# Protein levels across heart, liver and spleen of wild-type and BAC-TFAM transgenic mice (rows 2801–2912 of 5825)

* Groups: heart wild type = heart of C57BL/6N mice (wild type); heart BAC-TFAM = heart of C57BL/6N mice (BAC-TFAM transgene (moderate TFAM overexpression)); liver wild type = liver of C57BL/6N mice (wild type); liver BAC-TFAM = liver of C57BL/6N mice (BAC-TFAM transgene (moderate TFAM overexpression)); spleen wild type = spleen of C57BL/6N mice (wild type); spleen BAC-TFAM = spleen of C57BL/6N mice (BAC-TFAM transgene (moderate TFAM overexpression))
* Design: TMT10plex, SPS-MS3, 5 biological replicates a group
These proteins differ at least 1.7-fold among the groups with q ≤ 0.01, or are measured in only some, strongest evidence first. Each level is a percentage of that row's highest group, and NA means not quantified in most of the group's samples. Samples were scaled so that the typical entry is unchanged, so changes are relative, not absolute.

| Symbol | Protein name | heart wild type | heart BAC-TFAM | liver wild type | liver BAC-TFAM | spleen wild type | spleen BAC-TFAM |
| --- | --- | --- | --- | --- | --- | --- | --- |
| Arhgdib | Rho GDP-dissociation inhibitor 2 | 29 | 31 | 17 | 19 | 86 | 100 |
| Psmd7 | 26S proteasome non-ATPase regulatory subunit 7 | 91 | 90 | 100 | 97 | 29 | 28 |
| Poglut1 | Protein O-glucosyltransferase 1 | 92 | 100 | 19 | 19 | 69 | 65 |
| Dcun1d2 | DCN1-like protein 2 | 97 | 100 | 40 | 46 | 12 | 17 |
| Ncbp3 | Nuclear cap-binding protein subunit 3 | 23 | 26 | 50 | 50 | 97 | 100 |
| Ciao3 | Cytosolic iron-sulfur assembly component 3 | 100 | 99 | 46 | 45 | 28 | 26 |
| Rsl1d1 | Ribosomal L1 domain-containing protein 1 | 25 | 25 | 85 | 82 | 100 | 97 |
| Ggps1 | Geranylgeranyl pyrophosphate synthase | 97 | 100 | 14 | 14 | 63 | 62 |
| Nr3c1 | Glucocorticoid receptor | 21 | 22 | 40 | 41 | 95 | 100 |
| Prkca | Protein kinase C alpha type | 27 | 26 | 21 | 22 | 89 | 100 |
| Bgn | Biglycan | 100 | 84 | 21 | 24 | 17 | 18 |
| Thtpa | Thiamine-triphosphatase | 100 | 96 | 53 | 46 | 24 | 26 |
| Znf691 | Zinc finger protein 691 | 87 | 100 | 11 | 15 | 95 | 88 |
| Plekha5 | Pleckstrin homology domain containing, family A member 5 | 23 | 19 | 99 | 100 | 17 | 19 |
| Ankrd49 | Ankyrin repeat domain-containing protein 49 | 89 | 100 | 32 | 30 | 19 | 20 |
| Pstk | L-seryl-tRNA(Sec) kinase | NA | NA | 93 | 100 | 12 | 11 |
| Arcn1 | Coatomer subunit delta | 27 | 27 | 100 | 95 | 78 | 77 |
| Eny2 | Transcription and mRNA export factor ENY2 | 15 | 12 | 63 | 62 | 100 | 79 |
| C1qbp | Complement component 1 Q subcomponent-binding protein, mitochondrial | 94 | 100 | 34 | 32 | 14 | 14 |
| Trio | Triple functional domain protein | 100 | 94 | 15 | 15 | 20 | 20 |
| Ppt1 | Palmitoyl-protein thioesterase 1 | 22 | 20 | 24 | 18 | 100 | 91 |
| Bud23 | 18S rRNA (guanine-N(7))-methyltransferase | NA | NA | 8 | 10 | 69 | 100 |
| Rwdd2b | RWD domain-containing protein 2B | NA | NA | 90 | 100 | 20 | 18 |
| Bcs1l | Mitochondrial chaperone BCS1 | 67 | 100 | 12 | 15 | NA | NA |
| Pum2 | Pumilio homolog 2 | 22 | 22 | 28 | 26 | 94 | 100 |
| Syn1 | Synapsin-1 | 80 | 100 | NA | NA | 18 | 16 |
| Rpia | Ribose-5-phosphate isomerase | 97 | 96 | 25 | 22 | 100 | 95 |
| Gopc | Golgi-associated PDZ and coiled-coil motif-containing protein | 33 | 33 | 99 | 100 | 21 | 22 |
| Mfap5 | Microfibrillar-associated protein 5 | 100 | 45 | NA | NA | 6 | 6 |
| Dynlrb1 | Dynein light chain roadblock-type 1 | 98 | 100 | 21 | 20 | 36 | 34 |
| Tfam | Transcription factor A, mitochondrial | 59 | 100 | 17 | 27 | 15 | 30 |
| Dnajc13 | DnaJ heat shock protein family (Hsp40) member C13 | 13 | 19 | 46 | 51 | 92 | 100 |
| Tma7 | Translation machinery-associated protein 7 | 16 | 18 | 39 | 51 | 97 | 100 |
| Imp4 | U3 small nucleolar ribonucleoprotein protein IMP4 | NA | NA | 13 | 10 | 96 | 100 |
| Rpn2 | Dolichyl-diphosphooligosaccharide--protein glycosyltransferase subunit 2 | 10 | 13 | 92 | 100 | 29 | 28 |
| Tpi1 | Triosephosphate isomerase | 100 | 83 | 88 | 76 | 22 | 22 |
| Prdx4 | Peroxiredoxin-4 | 29 | 30 | 91 | 100 | 27 | 26 |
| Fxn | Frataxin, mitochondrial | 53 | 46 | 100 | 94 | 16 | 16 |
| Gbf1 | Golgi-specific brefeldin A-resistance guanine nucleotide exchange factor 1 | 22 | 27 | 46 | 47 | 100 | 91 |
| Bud13 | BUD13 homolog | 12 | 12 | NA | NA | 98 | 100 |
| Rbis | Ribosomal biogenesis factor | NA | NA | 13 | 10 | 100 | 95 |
| Nectin2 | Nectin-2 | 28 | 27 | 100 | 84 | 19 | 19 |
| Ndrg3 | Protein NDRG3 | 19 | 21 | 21 | 21 | 99 | 100 |
| Cpa3 | Mast cell carboxypeptidase A | 100 | 83 | NA | NA | 14 | 19 |
| Ggt5 | Glutathione hydrolase 5 proenzyme | 29 | 27 | 25 | 26 | 100 | 95 |
| Mtatp8 | ATP synthase F(0) complex subunit 8 | 100 | 83 | 12 | 11 | 45 | 53 |
| Slc25a22 | Mitochondrial glutamate carrier 1 | 69 | 78 | 93 | 100 | 20 | 20 |
| Rnf123 | E3 ubiquitin-protein ligase RNF123 | 85 | 100 | 14 | 13 | 19 | 16 |
| Pld4 | 5'-3' exonuclease PLD4 | NA | NA | 15 | 15 | 100 | 84 |
| Rnf187 | E3 ubiquitin-protein ligase RNF187 | 25 | 25 | 100 | 81 | 20 | 22 |
| 1110065P20Rik | Uncharacterized protein C1orf122 homolog | 22 | 16 | 100 | 71 | 16 | 14 |
| Stx2 | Syntaxin-2 | 24 | 21 | 17 | 18 | 97 | 100 |
| Tor2a | Torsin-2A | 9 | 8 | 81 | 100 | NA | NA |
| Azi2 | 5-azacytidine-induced protein 2 | NA | NA | 12 | 13 | 97 | 100 |
| Lsm3 | U6 snRNA-associated Sm-like protein LSm3 | 24 | 24 | 25 | 25 | 93 | 100 |
| Igfbp4 | Insulin-like growth factor-binding protein 4 | 10 | 9 | 100 | 85 | 24 | 24 |
| Slco2b1 | Solute carrier organic anion transporter family member 2B1 | NA | NA | 79 | 100 | 10 | 10 |
| Cttnbp2nl | CTTNBP2 N-terminal-like protein | 21 | 17 | 23 | 23 | 88 | 100 |
| Dtnb | Dystrobrevin beta | NA | NA | 100 | 98 | 12 | 13 |
| Bbx | HMG box transcription factor BBX | NA | NA | 13 | 13 | 100 | 94 |
| Nqo2 | Ribosyldihydronicotinamide dehydrogenase [quinone] | 71 | 69 | 78 | 100 | 20 | 21 |
| Smoc1 | SPARC-related modular calcium-binding protein 1 | 16 | 13 | 100 | 94 | NA | NA |
| Dhx37 | DEAH (Asp-Glu-Ala-His) box polypeptide 37 | NA | NA | 11 | 8 | 93 | 100 |
| Sod1 | Superoxide dismutase [Cu-Zn] | 100 | 80 | 95 | 90 | 22 | 22 |
| Steep1 | STING ER exit protein | 15 | 15 | 22 | 22 | 100 | 95 |
| Parp12 | Protein mono-ADP-ribosyltransferase PARP12 | 91 | 100 | 91 | 76 | 21 | 20 |
| Dctn4 | Dynactin subunit 4 | 78 | 88 | 22 | 22 | 92 | 100 |
| Scly | Selenocysteine lyase | 22 | 24 | 95 | 100 | 50 | 51 |
| Pla1a | Phospholipase A1 member A | NA | NA | 91 | 100 | 4 | 3 |
| Nosip | Nitric oxide synthase-interacting protein | 26 | 24 | 33 | 32 | 100 | 96 |
| Crlf3 | Cytokine receptor-like factor 3 | 42 | 36 | 21 | 21 | 97 | 100 |
| Tax1bp1 | Tax1-binding protein 1 homolog | 23 | 23 | 33 | 30 | 100 | 98 |
| Srp72 | Signal recognition particle subunit SRP72 | 22 | 25 | 100 | 87 | 39 | 42 |
| Gclm | Glutamate--cysteine ligase regulatory subunit | 20 | 19 | 78 | 100 | 41 | 34 |
| Nfic | Nuclear factor 1 C-type | 93 | 100 | 58 | 63 | 13 | 17 |
| Gga2 | ADP-ribosylation factor-binding protein GGA2 | 85 | 100 | 15 | 16 | 80 | 86 |
| Fam177a1 | Protein FAM177A1 | 52 | 58 | 21 | 19 | 92 | 100 |
| Dixdc1 | Dixin | NA | NA | 92 | 100 | 10 | 14 |
| Uqcc3 | Ubiquinol-cytochrome-c reductase complex assembly factor 3 | 99 | 100 | 22 | 23 | 14 | 14 |
| Rbm22 | Pre-mRNA-splicing factor RBM22 | 24 | 24 | 55 | 50 | 100 | 97 |
| Parp14 | Protein mono-ADP-ribosyltransferase PARP14 | 22 | 23 | 46 | 47 | 94 | 100 |
| Zfand6 | AN1-type zinc finger protein 6 | 37 | 42 | 96 | 100 | 21 | 20 |
| Plin3 | Perilipin-3 | 92 | 100 | 26 | 24 | 24 | 23 |
| Pcyt1a | Choline-phosphate cytidylyltransferase A | 80 | 68 | 100 | 94 | 24 | 25 |
| Ccz1 | Vacuolar fusion protein CCZ1 homolog | 21 | 24 | 38 | 42 | 97 | 100 |
| Champ1 | Chromosome alignment-maintaining phosphoprotein 1 | NA | NA | 17 | 18 | 100 | 93 |
| Uqcc4 | Ubiquinol-cytochrome c reductase complex assembly factor 4 | 87 | 100 | 22 | 20 | NA | NA |
| Bag4 | BAG family molecular chaperone regulator 4 | NA | NA | 100 | 94 | 16 | 18 |
| Sh3glb1 | Endophilin-B1 | 91 | 100 | 21 | 21 | 54 | 45 |
| Pard3b | Partitioning defective 3 homolog B | 61 | 53 | 9 | 17 | 99 | 100 |
| Ttc9c | Tetratricopeptide repeat protein 9C | 23 | 22 | 78 | 74 | 100 | 82 |
| P2rx4 | P2X purinoceptor 4 | NA | NA | 11 | 9 | 100 | 89 |
| Hspa12a | Heat shock 70 kDa protein 12A | 90 | 100 | 25 | 26 | 63 | 68 |
| Rcc1 | Regulator of chromosome condensation | 29 | 30 | 59 | 63 | 95 | 100 |
| Irgm1 | Immunity-related GTPase family M protein 1 | 17 | 15 | 86 | 100 | 33 | 34 |
| Snx18 | Sorting nexin-18 | 66 | 66 | 25 | 26 | 96 | 100 |
| Sdhaf4 | Succinate dehydrogenase assembly factor 4, mitochondrial | 78 | 100 | 14 | 14 | 20 | 20 |
| Stxbp1 | Syntaxin-binding protein 1 | 100 | 94 | 26 | 24 | 93 | 93 |
| Retn | Resistin | 100 | 97 | 12 | 11 | 38 | 33 |
| Vbp1 | Prefoldin subunit 3 | 50 | 48 | 18 | 17 | 100 | 97 |
| Pop4 | Ribonuclease P protein subunit p29 | NA | NA | 17 | 21 | 81 | 100 |
| Armc8 | Armadillo repeat-containing protein 8 | 100 | 92 | 18 | 17 | 57 | 73 |
| Gnpda1 | Glucosamine-6-phosphate deaminase 1 | 13 | 15 | 55 | 100 | 43 | 47 |
| Pfkl | ATP-dependent 6-phosphofructokinase, liver type | 96 | 100 | 21 | 31 | 30 | 31 |
| Pym1 | Partner of Y14 and mago | 20 | 18 | 49 | 41 | 100 | 99 |
| Ptk2 | Focal adhesion kinase 1 | 38 | 40 | 95 | 100 | 15 | 15 |
| Srxn1 | Sulfiredoxin-1 | 17 | 15 | 100 | 91 | NA | NA |
| S100a6 | Protein S100-A6 | 100 | 85 | 15 | 20 | 88 | 89 |
| Nkiras2 | NF-kappa-B inhibitor-interacting Ras-like protein 2 | 100 | 94 | 19 | 19 | 88 | 81 |
| Prpf6 | Pre-mRNA-processing factor 6 | 25 | 27 | 81 | 81 | 100 | 100 |
| Sh3bp2 | SH3 domain-binding protein 2 | NA | NA | 92 | 100 | 19 | 17 |
| Sphk2 | Sphingosine kinase 2 | 29 | 34 | 100 | 95 | 11 | 12 |